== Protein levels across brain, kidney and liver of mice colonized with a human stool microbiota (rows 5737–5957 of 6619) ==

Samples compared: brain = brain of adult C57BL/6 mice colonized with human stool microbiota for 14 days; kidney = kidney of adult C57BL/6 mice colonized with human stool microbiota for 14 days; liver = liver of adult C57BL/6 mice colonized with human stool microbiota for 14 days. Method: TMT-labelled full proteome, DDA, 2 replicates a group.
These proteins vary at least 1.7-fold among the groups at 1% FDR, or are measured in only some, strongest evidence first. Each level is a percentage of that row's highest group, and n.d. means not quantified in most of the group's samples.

Nprl2 (GATOR1 complex protein NPRL2) [Q9WUE4]: brain = 100, kidney = 58, liver = 53; Nrp2 (Neuropilin-2) [O35375]: brain = 100, kidney = 59, liver = 53; Eif2s1 (Eukaryotic translation initiation factor 2 subunit 1) [Q6ZWX6]: brain = 52, kidney = 71, liver = 100; Prdx3 (Thioredoxin-dependent peroxide reductase, mitochondrial) [P20108]: brain = 52, kidney = 100, liver = 69; Aasdhppt (L-aminoadipate-semialdehyde dehydrogenase-phosphopantetheinyl transferase) [Q9CQF6]: brain = 52, kidney = 75, liver = 100; Cox19 (Cytochrome c oxidase assembly protein COX19) [Q8K0C8]: brain = 50, kidney = 100, liver = 73; Romo1 (Reactive oxygen species modulator 1) [P60603]: brain = 52, kidney = 100, liver = 53; Ap5s1 (AP-5 complex subunit sigma-1) [Q9D742]: brain = 53, kidney = 79, liver = 100; Rptor (Regulatory-associated protein of mTOR) [Q8K4Q0]: brain = 100, kidney = 53, liver = 55; Yipf3 (Protein YIPF3) [Q3UDR8]: brain = 53, kidney = 89, liver = 100; Ckap4 (Cytoskeleton-associated protein 4) [Q8BMK4]: brain = 100, kidney = 61, liver = 53; Tor1aip1 (Torsin-1A-interacting protein 1) [Q921T2]: brain = 53, kidney = 89, liver = 100; Vps41 (Vacuolar protein sorting-associated protein 41 homolog) [Q5KU39]: brain = 100, kidney = 57, liver = 53; Ift70b (Intraflagellar transport protein 70B) [Q9CY00]: brain = 100, kidney = 84, liver = 53; Ccdc149 (Coiled-coil domain-containing 149) [F6V035]: brain = 100, kidney = 51, liver = 52; Stip1 (Stress-induced-phosphoprotein 1) [Q60864]: brain = 100, kidney = 53, liver = 68; Tut7 (Terminal uridylyltransferase 7) [Q5BLK4]: brain = 53, kidney = 66, liver = 100; Phospho1 (Phosphoethanolamine/phosphocholine phosphatase) [Q8R2H9]: brain = 100, kidney = 52, liver = 60; Dock8 (Dedicator of cytokinesis protein 8) [Q8C147]: brain = 61, kidney = 100, liver = 53; Tsc1 (Hamartin) [Q9EP53]: brain = 100, kidney = 55, liver = 53; Kdelr1 (ER lumen protein-retaining receptor 1) [Q99JH8]: brain = 53, kidney = 83, liver = 100; Heph (Hephaestin) [Q9Z0Z4]: brain = 100, kidney = 86, liver = 53; Ptcd1 (Pentatricopeptide repeat-containing protein 1, mitochondrial) [Q8C2E4]: brain = 53, kidney = 100, liver = 70; Pnpla6 (Patatin-like phospholipase domain-containing protein 6) [Q3TRM4]: brain = 58, kidney = 100, liver = 53; Pcnx3 (Pecanex-like protein 3) [Q8VI59]: brain = 100, kidney = 63, liver = 53; Vwa5b2 (von Willebrand factor A domain-containing protein 5B2) [Q3UR50]: brain = 100, kidney = 53, liver = 65.
Eid2 (EP300-interacting inhibitor of differentiation 2) [Q6X7S9]: brain = 100, kidney = 55, liver = 47; Ski (Ski oncogene) [Q60698]: brain = 100, kidney = 53, liver = 62; Ndufs5 (NADH dehydrogenase [ubiquinone] iron-sulfur protein 5) [Q99LY9]: brain = 66, kidney = 100, liver = 53; Eef1akmt4 (EEF1A lysine methyltransferase 4) [P0DPE0]: brain = 46, kidney = 60, liver = 100; Zfp651 (Zinc finger protein 651) [E9PZ11]: brain = 100, kidney = 53, liver = 60; Trim35 (E3 ubiquitin-protein ligase TRIM35) [Q8C006]: brain = 100, kidney = 63, liver = 53; Plod1 (Procollagen-lysine,2-oxoglutarate 5-dioxygenase 1) [Q9R0E2]: brain = 53, kidney = 89, liver = 100; Elp4 (Elongator complex protein 4) [Q9ER73]: brain = 100, kidney = 53, liver = 63; Fyco1 (FYVE and coiled-coil domain-containing protein 1) [Q8VDC1]: brain = 53, kidney = 85, liver = 100; She (SH2 domain-containing adapter protein E) [Q8BSD5]: brain = 46, kidney = 100, liver = 53; Swsap1 (ATPase SWSAP1) [Q8VCI7]: brain = 53, kidney = 100, liver = 93; Ctnnd1 (Catenin delta-1) [P30999]: brain = 53, kidney = 95, liver = 100; Mrpl45 (Large ribosomal subunit protein mL45) [Q9D0Q7]: brain = 53, kidney = 100, liver = 88; Aup1 (Lipid droplet-regulating VLDL assembly factor AUP1) [P70295]: brain = 46, kidney = 90, liver = 100; Ccdc69 (Coiled-coil domain-containing protein 69) [Q3TCJ8]: brain = 95, kidney = 100, liver = 53; Ctps1 (CTP synthase 1) [P70698]: brain = 100, kidney = 90, liver = 53; Plekhf1 (Pleckstrin homology domain-containing family F member 1) [Q3TB82]: brain = 53, kidney = 100, liver = 88; A2m (Alpha-2-macroglobulin-P) [Q6GQT1]: brain = 100, kidney = 54, liver = 50; Mettl2 (tRNA N(3)-cytidine methyltransferase METTL2) [Q8BMK1]: brain = 53, kidney = 71, liver = 100; Arfip1 (Arfaptin-1) [G5E8V9]: brain = 53, kidney = 100, liver = 64; Psmd13 (26S proteasome non-ATPase regulatory subunit 13) [Q9WVJ2]: brain = 53, kidney = 63, liver = 100; Epb41l4a (Band 4.1-like protein 4A) [P52963]: brain = 76, kidney = 100, liver = 52; Dram2 (DNA damage-regulated autophagy modulator protein 2) [Q9CR48]: brain = 52, kidney = 100, liver = 89; Prkx (cAMP-dependent protein kinase catalytic subunit PRKX) [Q922R0]: brain = 43, kidney = 100, liver = 70; Zfpl1 (Zinc finger protein-like 1) [Q9DB43]: brain = 52, kidney = 100, liver = 88; Ddhd2 (Triacylglycerol hydrolase DDHD2) [Q80Y98]: brain = 100, kidney = 53, liver = 65.
Prkar1a (cAMP-dependent protein kinase type I-alpha regulatory subunit) [Q9DBC7]: brain = 100, kidney = 53, liver = 63; Mapk13 (Mitogen-activated protein kinase 13) [Q9Z1B7]: brain = 60, kidney = 100, liver = 50; Hnrnpf (Heterogeneous nuclear ribonucleoprotein F) [Q9Z2X1]: brain = 53, kidney = 90, liver = 100; Fastkd2 (FAST kinase domain-containing protein 2, mitochondrial) [Q922E6]: brain = 53, kidney = 100, liver = 90; Slc29a1 (Equilibrative nucleoside transporter 1) [Q9JIM1]: brain = 42, kidney = 47, liver = 100; Entpd1 (Ectonucleoside triphosphate diphosphohydrolase 1) [P55772]: brain = 61, kidney = 100, liver = 53; Slc26a11 (Sodium-independent sulfate anion transporter) [Q80ZD3]: brain = 54, kidney = 100, liver = 56; Steap3 (Metalloreductase STEAP3) [Q8CI59]: brain = 52, kidney = 51, liver = 100; Usp20 (Ubiquitin carboxyl-terminal hydrolase 20) [Q8C6M1]: brain = 100, kidney = 85, liver = 53; Dhrs7 (Dehydrogenase/reductase SDR family member 7) [Q9CXR1]: brain = 58, kidney = 51, liver = 100; Tinagl1 (Tubulointerstitial nephritis antigen-like) [Q99JR5]: brain = 50, kidney = 100, liver = 65; Entpd6 (Ectonucleoside triphosphate diphosphohydrolase 6) [Q3U0P5]: brain = 100, kidney = 53, liver = 62; Plcd3 (1-phosphatidylinositol 4,5-bisphosphate phosphodiesterase delta-3) [Q8K2J0]: brain = 100, kidney = 76, liver = 53; Elfn1 (Protein ELFN1) [Q8C8T7]: brain = 100, kidney = 79, liver = 52; Nfkbib (NF-kappa-B inhibitor beta) [Q60778]: brain = 53, kidney = 68, liver = 100; Rab5b (Ras-related protein Rab-5B) [P61021]: brain = 100, kidney = 54, liver = 54; Eif3j1 (Eukaryotic translation initiation factor 3 subunit J-A) [Q3UGC7]: brain = 54, kidney = 56, liver = 100; Serac1 (Protein SERAC1) [Q3U213]: brain = 100, kidney = 55, liver = 54; Pstk (L-seryl-tRNA(Sec) kinase) [Q8BP74]: brain = 53, kidney = 80, liver = 100; Irf5 (Interferon regulatory factor 5) [P56477]: brain = 53, kidney = 98, liver = 100; Hsph1 (Heat shock protein 105 kDa) [Q61699]: brain = 100, kidney = 63, liver = 53; Angpt1 (Angiopoietin-1) [O08538]: brain = 100, kidney = 75, liver = 48; Sri (Sorcin) [Q6P069]: brain = 82, kidney = 100, liver = 53; Slc38a2 (Sodium-coupled neutral amino acid symporter 2) [Q8CFE6]: brain = 100, kidney = 46, liver = 61; Myo1d (Unconventional myosin-Id) [Q5SYD0]: brain = 100, kidney = 86, liver = 53; Lyst (Lysosomal-trafficking regulator) [P97412]: brain = 100, kidney = 54, liver = 58.
Sephs1 (Selenide, water dikinase 1) [Q8BH69]: brain = 53, kidney = 84, liver = 100; Hook1 (Protein Hook homolog 1) [Q8BIL5]: brain = 53, kidney = 100, liver = 69; Jade3 (Protein Jade-3) [Q6IE82]: brain = 53, kidney = 100, liver = 60; Ldb1 (LIM domain-binding protein 1) [P70662]: brain = 100, kidney = 54, liver = 54; Metap1 (Methionine aminopeptidase 1) [Q8BP48]: brain = 53, kidney = 82, liver = 100; Nckap5l (Nck-associated protein 5-like) [Q6GQX2]: brain = 100, kidney = 54, liver = 58; Nsun2 (RNA cytosine C(5)-methyltransferase NSUN2) [Q1HFZ0]: brain = 53, kidney = 70, liver = 100; Strada (STE20-related kinase adapter protein alpha) [Q3UUJ4]: brain = 100, kidney = 55, liver = 54; Cox20 (Cytochrome c oxidase assembly protein COX20, mitochondrial) [Q9D7J4]: brain = 53, kidney = 100, liver = 60; Exoc4 (Exocyst complex component 4) [O35382]: brain = 100, kidney = 75, liver = 53; Exosc3 (Exosome complex component RRP40) [Q7TQK4]: brain = 52, kidney = 82, liver = 100; Rab11b (Ras-related protein Rab-11B) [P46638]: brain = 100, kidney = 96, liver = 54; Hip1r (Huntingtin-interacting protein 1-related protein) [Q9JKY5]: brain = 100, kidney = 63, liver = 53; Trappc1 (Trafficking protein particle complex subunit 1) [Q5NCF2]: brain = 100, kidney = 70, liver = 53; Prkag2 (5'-AMP-activated protein kinase subunit gamma-2) [Q91WG5]: brain = 100, kidney = 53, liver = 56; Acly (ATP-citrate synthase) [Q91V92]: brain = 48, kidney = 56, liver = 100; Lypla2 (Acyl-protein thioesterase 2) [Q9WTL7]: brain = 100, kidney = 53, liver = 69; Riok3 (Serine/threonine-protein kinase RIO3) [Q9DBU3]: brain = 53, kidney = 85, liver = 100; Pmpca (Mitochondrial-processing peptidase subunit alpha) [Q9DC61]: brain = 54, kidney = 100, liver = 93; Gjc2 (Gap junction gamma-2 protein) [Q8BQU6]: brain = 100, kidney = 65, liver = 53; Mrpl27 (Large ribosomal subunit protein bL27m) [Q99N92]: brain = 54, kidney = 100, liver = 97; Gpc6 (Glypican-6) [Q9R087]: brain = 100, kidney = 55, liver = 54; Mrpl54 (Large ribosomal subunit protein mL54) [Q9CPW3]: brain = 53, kidney = 100, liver = 86; Eif3d (Eukaryotic translation initiation factor 3 subunit D) [O70194]: brain = 53, kidney = 80, liver = 100; Ccnl1 (Cyclin-L1) [Q52KE7]: brain = 53, kidney = 75, liver = 100; Gon7 (EKC/KEOPS complex subunit GON7) [P0C8B4]: brain = 46, kidney = 100, liver = 97.
Tmppe (Transmembrane protein with metallophosphoesterase domain) [D3Z286]: brain = 54, kidney = 97, liver = 100; Mrps11 (Small ribosomal subunit protein uS11m) [Q9DCA2]: brain = 50, kidney = 100, liver = 90; Nmnat2 (Nicotinamide/nicotinic acid mononucleotide adenylyltransferase 2) [Q8BNJ3]: brain = 100, kidney = 65, liver = 52; Ptprm (Receptor-type tyrosine-protein phosphatase mu) [P28828]: brain = 70, kidney = 100, liver = 53; Prkar2a (cAMP-dependent protein kinase type II-alpha regulatory subunit) [P12367]: brain = 100, kidney = 53, liver = 61; Nfkb1 (Nuclear factor NF-kappa-B p105 subunit) [P25799]: brain = 53, kidney = 82, liver = 100; Pear1 (Platelet endothelial aggregation receptor 1) [Q8VIK5]: brain = 53, kidney = 100, liver = 85; Rft1 (Man(5)GlcNAc(2)-PP-dolichol translocation protein RFT1) [Q8C3B8]: brain = 54, kidney = 96, liver = 100; Serbp1 (SERPINE1 mRNA-binding protein 1) [Q9CY58]: brain = 53, kidney = 71, liver = 100; Mapk7 (Mitogen-activated protein kinase 7) [Q9WVS8]: brain = 100, kidney = 68, liver = 53; Zfpm2 (Zinc finger protein ZFPM2) [Q8CCH7]: brain = 48, kidney = 59, liver = 100; Hivep2 (Transcription factor HIVEP2) [Q3UHF7]: brain = 100, kidney = 42, liver = 44; Ptpn9 (Tyrosine-protein phosphatase non-receptor type 9) [O35239]: brain = 100, kidney = 66, liver = 53; Bmp1 (Bone morphogenetic protein 1) [P98063]: brain = 60, kidney = 52, liver = 100; Dixdc1 (Dixin) [Q80Y83]: brain = 100, kidney = 53, liver = 68; Ildr1 (Immunoglobulin-like domain-containing receptor 1) [Q8CBR1]: brain = 54, kidney = 100, liver = 90; Bod1 (Biorientation of chromosomes in cell division protein 1) [Q5SQY2]: brain = 100, kidney = 96, liver = 53; Gas2l1 (GAS2-like protein 1) [Q8JZP9]: brain = 100, kidney = 54, liver = 57; Vldlr (Very low-density lipoprotein receptor) [P98156]: brain = 100, kidney = 86, liver = 54; Hspa1l (Heat shock 70 kDa protein 1-like) [P16627]: brain = 53, kidney = 70, liver = 100; Irgm2 (Immunity-related GTPase family M protein 2) [A0A140LIF8]: brain = 51, kidney = 65, liver = 100; Ltf (Lactotransferrin) [P08071]: brain = 47, kidney = 96, liver = 100; Cpsf7 (Cleavage and polyadenylation specificity factor subunit 7) [Q8BTV2]: brain = 100, kidney = 65, liver = 53; Cxadr (Coxsackievirus and adenovirus receptor homolog) [P97792]: brain = 65, kidney = 53, liver = 100; Scaper (S phase cyclin A-associated protein in the ER) [F8VQ70]: brain = 100, kidney = 67, liver = 53; Cx3cl1 (Fractalkine) [O35188]: brain = 100, kidney = 73, liver = 53.
Entr1 (Endosome-associated-trafficking regulator 1) [A2AIW0]: brain = 82, kidney = 100, liver = 53; Clp1 (Polyribonucleotide 5'-hydroxyl-kinase Clp1) [Q99LI9]: brain = 54, kidney = 100, liver = 96; Cdk19 (Cyclin-dependent kinase 19) [Q8BWD8]: brain = 100, kidney = 59, liver = 54; Fdx2 (Ferredoxin-2, mitochondrial) [Q9CPW2]: brain = 65, kidney = 53, liver = 100; Wdr20 (WD repeat-containing protein 20) [Q3UWE6]: brain = 100, kidney = 62, liver = 54; Prdm16 (Histone-lysine N-methyltransferase PRDM16) [A2A935]: brain = 54, kidney = 100, liver = 59; Syt6 (Synaptotagmin-6) [Q9R0N8]: brain = 100, kidney = 59, liver = 54; Myl4 (Myosin light chain 4) [P09541]: brain = 100, kidney = 55, liver = 54; Dapk2 (Death-associated protein kinase 2) [Q8VDF3]: brain = 53, kidney = 71, liver = 100; Cand2 (Cullin-associated NEDD8-dissociated protein 2) [Q6ZQ73]: brain = 100, kidney = 67, liver = 53; Eif3g (Eukaryotic translation initiation factor 3 subunit G) [Q9Z1D1]: brain = 53, kidney = 74, liver = 100; Abhd16a (Phosphatidylserine lipase ABHD16A) [Q9Z1Q2]: brain = 100, kidney = 68, liver = 53; Trappc10 (Trafficking protein particle complex subunit 10) [Q3TLI0]: brain = 100, kidney = 62, liver = 51; Adck5 (Uncharacterized aarF domain-containing protein kinase 5) [Q80V03]: brain = 51, kidney = 100, liver = 100; Emc9 (ER membrane protein complex subunit 9) [Q9DB76]: brain = 53, kidney = 100, liver = 72; Fam3c (Protein FAM3C) [Q91VU0]: brain = 73, kidney = 53, liver = 100; Galnt9 (Polypeptide N-acetylgalactosaminyltransferase) [G3X942]: brain = 100, kidney = 53, liver = 46; Osgin1 (Oxidative stress-induced growth inhibitor 1) [Q8VC10]: brain = 53, kidney = 78, liver = 100; Foxj3 (Forkhead box protein J3) [Q8BUR3]: brain = 100, kidney = 63, liver = 52; Fmnl1 (Formin-like protein 1) [Q9JL26]: brain = 100, kidney = 92, liver = 54; Polr3gl (DNA-directed RNA polymerase III subunit RPC7-like) [Q8R0C0]: brain = 67, kidney = 100, liver = 54; Tmem186 (Transmembrane protein 186) [Q9CR76]: brain = 53, kidney = 100, liver = 76; Mrpl39 (Large ribosomal subunit protein mL39) [Q9JKF7]: brain = 54, kidney = 100, liver = 90; Haus4 (HAUS augmin-like complex subunit 4) [Q8BFT2]: brain = 54, kidney = 78, liver = 100; Ecscr (Endothelial cell-specific chemotaxis regulator) [Q3TZW0]: brain = 54, kidney = 100, liver = 77; Ing4 (Inhibitor of growth protein 4) [Q8C0D7]: brain = 100, kidney = 45, liver = 76.
Coa8 (Cytochrome c oxidase assembly factor 8) [Q9CQW7]: brain = 53, kidney = 100, liver = 94; Chd7 (Chromodomain-helicase-DNA-binding protein 7) [A2AJK6]: brain = 54, kidney = 60, liver = 100; Ndufb9 (NADH dehydrogenase [ubiquinone] 1 beta subcomplex subunit 9) [Q9CQJ8]: brain = 67, kidney = 100, liver = 54; Ldah (Lipid droplet-associated hydrolase) [Q8BVA5]: brain = 43, kidney = 48, liver = 100; Smc2 (Structural maintenance of chromosomes protein 2) [Q8CG48]: brain = 47, kidney = 50, liver = 100; Ybx3 (Y-box-binding protein 3) [Q9JKB3]: brain = 54, kidney = 100, liver = 87; Ttc17 (Tetratricopeptide repeat protein 17) [E9PVB5]: brain = 54, kidney = 69, liver = 100; Parp12 (Protein mono-ADP-ribosyltransferase PARP12) [Q8BZ20]: brain = 54, kidney = 56, liver = 100; Otud3 (OTU domain-containing protein 3) [B1AZ99]: brain = 54, kidney = 79, liver = 100; Mrps27 (Small ribosomal subunit protein mS27) [Q8BK72]: brain = 54, kidney = 100, liver = 86; Eef2k (Eukaryotic elongation factor 2 kinase) [O08796]: brain = 69, kidney = 54, liver = 100; Mrpl19 (Large ribosomal subunit protein bL19m) [Q9D338]: brain = 54, kidney = 100, liver = 93; Man2a2 (Alpha-mannosidase 2x) [Q8BRK9]: brain = 100, kidney = 54, liver = 74; Anp32e (Acidic leucine-rich nuclear phosphoprotein 32 family member E) [P97822]: brain = 100, kidney = 95, liver = 54; Alg9 (Alpha-1,2-mannosyltransferase ALG9) [Q8VDI9]: brain = 53, kidney = 63, liver = 100; Ankrd11 (Ankyrin repeat domain-containing protein 11) [E9Q4F7]: brain = 100, kidney = 59, liver = 54; Mtarc1 (Mitochondrial amidoxime-reducing component 1) [Q9CW42]: brain = 39, kidney = 43, liver = 100; Rtn2 (Reticulon-2) [O70622]: brain = 100, kidney = 54, liver = 55; Pacsin2 (Protein kinase C and casein kinase substrate in neurons protein 2) [Q9WVE8]: brain = 55, kidney = 100, liver = 55; Mrpl11 (Large ribosomal subunit protein uL11m) [Q9CQF0]: brain = 54, kidney = 100, liver = 88; Lsg1 (Large subunit GTPase 1 homolog) [Q3UM18]: brain = 54, kidney = 74, liver = 100; Evc (EvC complex member EVC) [P57680]: brain = 60, kidney = 100, liver = 54; Zfand6 (AN1-type zinc finger protein 6) [Q9DCH6]: brain = 54, kidney = 79, liver = 100; Adar (Double-stranded RNA-specific adenosine deaminase) [Q99MU3]: brain = 100, kidney = 54, liver = 64; Plekha1 (Pleckstrin homology domain-containing family A member 1) [Q8BUL6]: brain = 100, kidney = 75, liver = 52; Eya3 (Protein phosphatase EYA3) [P97480]: brain = 53, kidney = 90, liver = 100.
Cnnm4 (Metal transporter CNNM4) [Q69ZF7]: brain = 77, kidney = 100, liver = 53; Tyw1 (S-adenosyl-L-methionine-dependent tRNA 4-demethylwyosine synthase TYW1) [Q8BJM7]: brain = 54, kidney = 76, liver = 100; Efhc1 (EF-hand domain-containing protein 1) [Q9D9T8]: brain = 54, kidney = 100, liver = 80; Mapk4 (Mitogen-activated protein kinase 4) [Q6P5G0]: brain = 100, kidney = 85, liver = 50; Cyb5d2 (Neuferricin) [Q5SSH8]: brain = 54, kidney = 72, liver = 100; Ercc1 (DNA excision repair protein ERCC-1) [P07903]: brain = 57, kidney = 55, liver = 100; Tle5 (TLE family member 5) [P63002]: brain = 100, kidney = 54, liver = 72; Nrip3 (Nuclear receptor-interacting protein 3) [Q9JJR9]: brain = 100, kidney = 54, liver = 66; Snx7 (Sorting nexin-7) [Q9CY18]: brain = 65, kidney = 100, liver = 54; Lyrm2 (LYR motif-containing protein 2) [Q8R033]: brain = 56, kidney = 100, liver = 55; Uba3 (NEDD8-activating enzyme E1 catalytic subunit) [Q8C878]: brain = 100, kidney = 54, liver = 61; Ndufa7 (NADH dehydrogenase [ubiquinone] 1 alpha subcomplex subunit 7) [Q9Z1P6]: brain = 70, kidney = 100, liver = 54; Med19 (Mediator of RNA polymerase II transcription subunit 19) [Q8C1S0]: brain = 54, kidney = 61, liver = 100; C2cd4c (C2 calcium-dependent domain-containing protein 4C) [Q5HZI2]: brain = 100, kidney = 39, liver = 65; Tsc22d2 (TSC22 domain family protein 2) [E9Q7M2]: brain = 100, kidney = 56, liver = 55; Pabpc1 (Polyadenylate-binding protein 1) [P29341]: brain = 54, kidney = 68, liver = 100; C1galt1 (Glycoprotein-N-acetylgalactosamine 3-beta-galactosyltransferase 1) [Q9JJ06]: brain = 55, kidney = 100, liver = 97; Jkamp (JNK1/MAPK8-associated membrane protein) [Q8BI36]: brain = 45, kidney = 66, liver = 100; Vamp7 (Vesicle-associated membrane protein 7) [P70280]: brain = 100, kidney = 54, liver = 60; Fyb1 (FYN-binding protein 1) [O35601]: brain = 54, kidney = 80, liver = 100; Mrps21 (Small ribosomal subunit protein bS21m) [P58059]: brain = 49, kidney = 100, liver = 86; Riox2 (Ribosomal oxygenase 2) [Q8CD15]: brain = 55, kidney = 98, liver = 100; Mrpl1 (Large ribosomal subunit protein uL1m) [Q99N96]: brain = 54, kidney = 100, liver = 92; Lnx2 (Ligand of Numb protein X 2) [Q91XL2]: brain = 54, kidney = 69, liver = 100; Ndufaf6 (NADH dehydrogenase (ubiquinone) complex I, assembly factor 6) [A2AIL4]: brain = 53, kidney = 100, liver = 72; Gpr155 (Lysosomal cholesterol signaling protein) [A2AWR3]: brain = 72, kidney = 51, liver = 100.
Glra2 (Glycine receptor subunit alpha-2) [Q7TNC8]: brain = 100, kidney = 52, liver = 61; Gcgr (Glucagon receptor) [Q61606]: brain = 50, kidney = 50, liver = 100; Syt10 (Synaptotagmin-10) [Q9R0N4]: brain = 100, kidney = 74, liver = 54; Lama1 (Laminin subunit alpha-1) [P19137]: brain = 76, kidney = 100, liver = 54; Ndufa13 (NADH dehydrogenase [ubiquinone] 1 alpha subcomplex subunit 13) [Q9ERS2]: brain = 67, kidney = 100, liver = 54; Tulp4 (Tubby-related protein 4) [Q9JIL5]: brain = 100, kidney = 54, liver = 59; Tufm (Elongation factor Tu, mitochondrial) [Q8BFR5]: brain = 54, kidney = 100, liver = 64; Shroom2 (Protein Shroom2) [A2ALU4]: brain = 100, kidney = 54, liver = 66; Fez2 (Fasciculation and elongation protein zeta-2) [Q6TYB5]: brain = 54, kidney = 100, liver = 87; Macf1 (Microtubule-actin cross-linking factor 1, isoforms 1/2/3/4) [Q9QXZ0]: brain = 100, kidney = 58, liver = 55; Lcp2 (Lymphocyte cytosolic protein 2) [Q60787]: brain = 54, kidney = 65, liver = 100; Serpinb5 (Serpin B5) [P70124]: brain = 52, kidney = 100, liver = 53; Kank3 (KN motif and ankyrin repeat domain-containing protein 3) [Q9Z1P7]: brain = 55, kidney = 100, liver = 58.